# Protein levels of Streptococcus pneumoniae strain 4496 grown in serum or in glucose- or galactose-containing defined medium

Pneumococcal strain 4496 was cultured in serum or in chemically defined RPMI medium with 0.5% glucose or 0.5% galactose. The serum cultures were inoculated at higher density and incubated for two hours, while RPMI cultures were grown to early exponential phase. Streptococcus pneumoniae relies on fermentation and can scavenge sugars from host glycoproteins when free glucose is scarce.

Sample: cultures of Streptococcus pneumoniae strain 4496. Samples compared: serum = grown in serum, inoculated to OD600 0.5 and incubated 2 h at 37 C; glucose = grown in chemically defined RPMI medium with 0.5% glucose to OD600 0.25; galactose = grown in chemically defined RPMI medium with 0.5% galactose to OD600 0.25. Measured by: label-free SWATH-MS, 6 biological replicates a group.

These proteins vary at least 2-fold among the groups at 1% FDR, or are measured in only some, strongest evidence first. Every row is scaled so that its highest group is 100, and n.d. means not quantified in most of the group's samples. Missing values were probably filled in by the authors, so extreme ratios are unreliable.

gene_or_accession	protein_name	serum	glucose	galactose
WP_001274000.1	30S ribosomal protein S20	3	86	100
WP_000263078.1	glycoside hydrolase family 125 protein	100	11	16
WP_000845290.1	formate--tetrahydrofolate ligase	17	100	85
WP_127820858.1	bifunctional acetaldehyde-CoA/alcohol dehydrogenase	8	87	100
WP_001844574.1	phosphoribosylaminoimidazolesuccinocarboxamide synthase	15	100	42
WP_000176987.1	UDP-glucose--hexose-1-phosphate uridylyltransferase	37	16	100
WP_000679955.1	YSIRK-type signal peptide-containing protein	100	14	17
WP_000616545.1	50S ribosomal protein L14	4	99	100
WP_000057003.1	galactokinase	23	11	100
WP_127820872.1	alpha-mannosidase	100	13	21
WP_000046031.1	nucleotide exchange factor GrpE	11	100	84
WP_078375446.1	DNA repair protein RadA	100	12	11
WP_000199369.1	NADP-dependent glyceraldehyde-3-phosphate dehydrogenase	13	100	21
WP_127820819.1	peptide ABC transporter substrate-binding protein	22	100	88
WP_000670830.1	hydrolase	100	8	10
WP_001018251.1	30S ribosomal protein S15	100	18	18
WP_050204452.1	PTS fructose transporter subunit IIC	100	16	15
WP_000767195.1	DUF1827 family protein	100	15	14
WP_001152988.1	DNA gyrase subunit A	100	25	25
WP_000029272.1	galactose-6-phosphate isomerase subunit LacA	28	16	100
WP_127820832.1	LPXTG-anchored neuraminidase NanA	100	17	19
lacB	Galactose-6-phosphate isomerase subunit LacB	16	21	100
WP_000649200.1	alcohol dehydrogenase AdhP	21	38	100
WP_000218054.1	ketol-acid reductoisomerase	24	100	77
WP_001096743.1	phosphoglycerate kinase	22	100	82
WP_000121629.1	4-hydroxy-tetrahydrodipicolinate synthase	26	100	79
xpt	Xanthine phosphoribosyltransferase	18	100	48
WP_000638783.1	copper homeostasis protein CutC	100	17	21
WP_000873994.1	lipoate--protein ligase	100	19	27
WP_127820787.1	helicase-exonuclease AddAB subunit AddA	11	76	100
WP_050104093.1	adenylosuccinate lyase	27	100	46
WP_001229115.1	tagatose-bisphosphate aldolase	53	23	100
WP_127820776.1	tagatose-6-phosphate kinase	49	21	100
WP_000805599.1	5-(carboxyamino)imidazole ribonucleotide mutase	21	100	52
WP_000095478.1	extracellular solute-binding protein	100	16	16
WP_001156537.1	UDP-glucose 4-epimerase GalE	24	53	100
WP_000159554.1	ABC transporter ATP-binding protein	25	100	88
WP_000285699.1	transcription antiterminator	100	15	25
WP_000377893.1	energy-coupling factor transporter transmembrane protein EcfT	100	9	16
WP_000395924.1	type 1 glycerol-3-phosphate oxidase	100	9	18
WP_000752698.1	dihydrolipoamide acetyltransferase	100	34	32
WP_000268761.1	30S ribosomal protein S16	15	100	96
SP_0092	Carbohydrate ABC transporter substrate-binding protein	100	21	20
WP_000842588.1	peptide ABC transporter substrate-binding protein	30	100	54
WP_001156799.1	alpha-glucosidase	100	32	26
WP_000448724.1	alpha-ketoacid dehydrogenase subunit beta	100	31	31
WP_000033102.1	phosphopentomutase	100	31	44
WP_000590563.1	PTS sugar transporter subunit IIB	100	15	53
WP_127820730.1	YSIRK-type signal peptide-containing protein	100	23	26
WP_001029580.1	thioredoxin	100	32	33
WP_127820802.1	ABC transporter ATP-binding protein	100	29	43
WP_000794768.1	bifunctional hydroxymethylpyrimidine kinase/phosphomethylpyrimidine kinase	27	100	82
WP_000251415.1	beta-N-acetylhexosaminidase	100	38	17
WP_001002573.1	ABC transporter ATP-binding protein	100	28	30
WP_000220627.1	amidophosphoribosyltransferase	31	100	48
WP_000653403.1	redox-sensing transcriptional repressor Rex	31	100	95
WP_000156967.1	PTS system mannose/fructose/N-acetylgalactosamine-transporter subunit IIB	100	17	30
trhO	tRNA uridine(34) hydroxylase	26	100	98
WP_000036043.1	manganese-dependent inorganic pyrophosphatase	39	94	100
WP_000120709.1	L-lactate oxidase	100	35	51
WP_050207243.1	dipeptidase PepV	100	36	45
amiF	Oligopeptide transport ATP-binding protein AmiF	40	100	90
WP_000221752.1	bifunctional hydroxymethylpyrimidine kinase/phosphomethylpyrimidine kinase	100	27	53
WP_000701992.1	dUTP diphosphatase	15	100	99
WP_001085675.1	50S ribosomal protein L1	24	100	81
WP_000359282.1	NCS2 family permease	100	32	22
WP_000692438.1	homoserine kinase	23	100	100
WP_000099047.1	5-(carboxyamino)imidazole ribonucleotide synthase	26	100	47
WP_000726147.1	ABC transporter substrate-binding protein	38	100	72
psaA	Manganese ABC transporter substrate-binding lipoprotein PsaA	28	95	100
WP_000109957.1	CsbD family protein	100	22	21
WP_000510591.1	Asp23/Gls24 family envelope stress response protein	23	100	98
WP_000892185.1	hypoxanthine phosphoribosyltransferase	35	88	100
WP_001826536.1	uracil phosphoribosyltransferase	100	31	35
WP_000920643.1	DeoR/GlpR transcriptional regulator	100	30	26
WP_000672121.1	carbohydrate ABC transporter substrate-binding protein	100	24	28
WP_000075973.1	30S ribosomal protein S9	39	94	100
WP_001140412.1	RidA family protein	100	21	26
WP_000775321.1	DUF402 domain-containing protein	11	100	52
WP_000434652.1	thioredoxin	100	28	30
glyA	Serine hydroxymethyltransferase	39	100	93
gatD	Lipid II isoglutaminyl synthase (glutamine-hydrolyzing) subunit GatD	100	24	16
WP_001844515.1	3-phosphoshikimate 1-carboxyvinyltransferase	32	97	100
WP_000742233.1	peptide ABC transporter substrate-binding protein	36	100	89
WP_050226379.1	6-phospho-beta-galactosidase	100	29	48
purM	Phosphoribosylformylglycinamidine cyclo-ligase	31	100	41
WP_061370753.1	glycerol kinase	100	17	23
rpsA	Small ribosomal subunit protein bS1	36	100	83
WP_127820744.1	DUF4982 domain-containing protein	100	26	60
WP_000974746.1	superoxide dismutase	100	26	41
WP_000649425.1	galactose mutarotase	100	26	33
WP_000167081.1	bifunctional phosphoribosylaminoimidazolecarboxamide formyltransferase/IMP cyclohydrolase	32	100	50
WP_000241197.1	ROK family protein	100	27	37
WP_000382308.1	single-stranded-DNA-specific exonuclease RecJ	21	100	86
WP_050204450.1	1-phosphofructokinase	100	25	26
WP_000359338.1	PTS lactose transporter subunit IIBC	100	28	64
WP_000759902.1	ABC transporter permease	35	100	75
WP_000686956.1	Sapep family Mn(2+)-dependent dipeptidase	100	22	25
WP_000689945.1	pyridoxal 5'-phosphate synthase glutaminase subunit PdxT	33	100	93
WP_000024543.1	50S ribosomal protein L4	31	100	82
WP_127820822.1	DNA starvation/stationary phase protection protein	30	93	100
WP_000199558.1	NADP-specific glutamate dehydrogenase	34	100	84
WP_001151785.1	30S ribosomal protein S6	36	100	99
WP_000204727.1	L-lactate dehydrogenase	39	100	79
WP_127820692.1	phosphoribosylformylglycinamidine synthase	37	100	46
WP_127820724.1	enoyl-CoA hydratase	26	100	43
WP_000212522.1	LacI family DNA-binding transcriptional regulator	82	34	100
WP_001078331.1	PTS lactose/cellobiose transporter subunit IIA	100	26	52
metN	Methionine import ATP-binding protein MetN	100	27	26
WP_000167765.1	acetate kinase	100	41	74
WP_000616999.1	PTS mannose/fructose/sorbose/N-acetylgalactosamine transporter subunit IIC	100	18	30
WP_000034662.1	molecular chaperone DnaK	36	100	76
WP_001029637.1	PTS cellobiose transporter subunit IIB	100	25	38
WP_000895040.1	DUF948 domain-containing protein	31	95	100
WP_000256028.1	thiol peroxidase	32	69	100
WP_127820718.1	YSIRK-type signal peptide-containing protein	100	27	34
WP_000858242.1	siderophore ABC transporter substrate-binding protein	100	34	41
WP_001135651.1	N-acetylmannosamine-6-phosphate 2-epimerase	100	31	41
WP_000884249.1	serine--tRNA ligase	36	100	68
WP_000088773.1	saccharopine dehydrogenase family protein	33	100	100
WP_000950144.1	glycogen/starch/alpha-glucan family phosphorylase	100	42	40
WP_000331493.1	50S ribosomal protein L17	100	22	29
WP_001068669.1	50S ribosomal protein L19	33	100	89
WP_000260640.1	formate C-acetyltransferase	47	37	100
WP_000152678.1	RNA methyltransferase	28	100	92
SPT_2105	N-acetyldiaminopimelate deacetylase	36	100	84
WP_000359036.1	F0F1 ATP synthase subunit delta	34	100	87
WP_127820821.1	YvcK family protein	33	100	91
WP_001262221.1	ribosome recycling factor	100	29	36
ilvD	Dihydroxy-acid dehydratase	40	91	100
WP_001284639.1	HU family DNA-binding protein	38	92	100
WP_061654268.1	proteinase	28	99	100
WP_000903555.1	SIS domain-containing protein	100	27	49
WP_050203507.1	DUF4479 domain-containing protein	100	42	53
WP_000013423.1	carbamate kinase	100	24	29
WP_000767762.1	type I 3-dehydroquinate dehydratase	41	93	100
WP_000105362.1	thiamine pyrophosphate-dependent dehydrogenase E1 component subunit alpha	100	41	45
WP_001162690.1	dihydrolipoyl dehydrogenase	100	51	47
WP_000173353.1	ABC transporter ATP-binding protein	100	34	31
WP_000699369.1	pyroglutamyl-peptidase I	38	100	87
WP_000940733.1	GTP-sensing pleiotropic transcriptional regulator CodY	37	100	80
WP_000013542.1	50S ribosomal protein L5	100	39	43
WP_000127472.1	2,3,4,5-tetrahydropyridine-2,6-dicarboxylate N-acetyltransferase	38	100	97
WP_001142332.1	30S ribosomal protein S12	24	78	100
WP_001843998.1	carbonic anhydrase	28	100	80
WP_127820833.1	acetylxylan esterase	100	41	32
WP_000268466.1	30S ribosomal protein S2	39	100	88
WP_000542470.1	aspartate-semialdehyde dehydrogenase	35	100	86
WP_050975290.1	response regulator transcription factor	45	100	37
WP_001042808.1	pyruvate kinase	46	100	77
WP_000916509.1	50S ribosomal protein L27	33	86	100
WP_000260685.1	type I glyceraldehyde-3-phosphate dehydrogenase	41	95	100
WP_000164313.1	ROK family protein	100	40	47
WP_000094360.1	F0F1 ATP synthase subunit beta	48	100	89
WP_127820791.1	tRNA pseudouridine(55) synthase TruB	41	100	87
WP_000171203.1	alpha,alpha-phosphotrehalase	100	35	32
WP_002655895.1	TRZ/ATZ family protein	50	100	91
WP_000064115.1	Asp23/Gls24 family envelope stress response protein	100	42	41
WP_000919870.1	D-alanyl-lipoteichoic acid biosynthesis protein DltD	100	36	59
WP_000058033.1	ammonia-dependent NAD(+) synthetase	100	57	42
WP_127820709.1	PTS mannose transporter subunit IIAB	63	44	100
WP_000818207.1	peptide-methionine (R)-S-oxide reductase	37	99	100
WP_061705556.1	phosphoribosylamine--glycine ligase	40	100	49
WP_001017398.1	acetyl-CoA carboxylase carboxyl transferase subunit alpha	40	100	89
WP_001118962.1	metallophosphoesterase	34	85	100
WP_000946463.1	phosphate signaling complex protein PhoU	46	100	87
WP_127820778.1	class 1b ribonucleoside-diphosphate reductase subunit alpha	45	89	100
WP_000609607.1	single-stranded DNA-binding protein	34	98	100
WP_000022813.1	phosphopyruvate hydratase	49	100	94
WP_127820851.1	cholesterol-dependent cytolysin pneumolysin	46	100	84
WP_000238266.1	GntR family transcriptional regulator	100	49	43
WP_127820708.1	LPXTG-anchored pullulanase SpuA	100	44	50
WP_000974082.1	PTS glucose transporter subunit IIABC	100	59	44
WP_000159178.1	transcription repressor NadR	42	100	90
WP_000160197.1	50S ribosomal protein L3	45	97	100
WP_127820804.1	ABC transporter substrate-binding protein	100	46	70
WP_000051195.1	CsbD family protein	100	41	71
WP_001174613.1	acylphosphatase	100	37	44
WP_000278864.1	response regulator transcription factor	100	42	51
WP_000429299.1	ribose-5-phosphate isomerase RpiA	100	46	61
WP_001186003.1	ABC transporter ATP-binding protein	42	100	75
WP_000573197.1		47	100	88
WP_000219939.1	DegV family protein	45	100	63
WP_000171676.1	GTP pyrophosphokinase family protein	100	42	52
WP_000917601.1	DeoR/GlpR transcriptional regulator	100	50	92
pyrH	Uridylate kinase	48	100	95
WP_001218482.1	SUF system NifU family Fe-S cluster assembly protein	100	100	40
WP_000782676.1	adaptor protein MecA	48	100	90
WP_001219122.1	response regulator transcription factor	100	53	48
WP_001844844.1	hypothetical protein	100	47	69
WP_000849618.1	ribonucleotide reductase assembly protein NrdI	100	43	51
gatC	Aspartyl/glutamyl-tRNA(Asn/Gln) amidotransferase subunit C	100	51	47
WP_000254687.1	glutamate-5-semialdehyde dehydrogenase	48	100	88
WP_000138517.1	pyridoxal 5'-phosphate synthase lyase subunit PdxS	50	100	70

Galactose medium raises the Leloir enzymes galactokinase and galactose-1-phosphate uridylyltransferase as well as both subunits of galactose-6-phosphate isomerase. In serum, glycan-degrading enzymes such as an alpha-mannosidase, a family 125 glycoside hydrolase and neuraminidase NanA are highest. The NADP-dependent glyceraldehyde-3-phosphate dehydrogenase and several purine synthesis enzymes peak in glucose medium.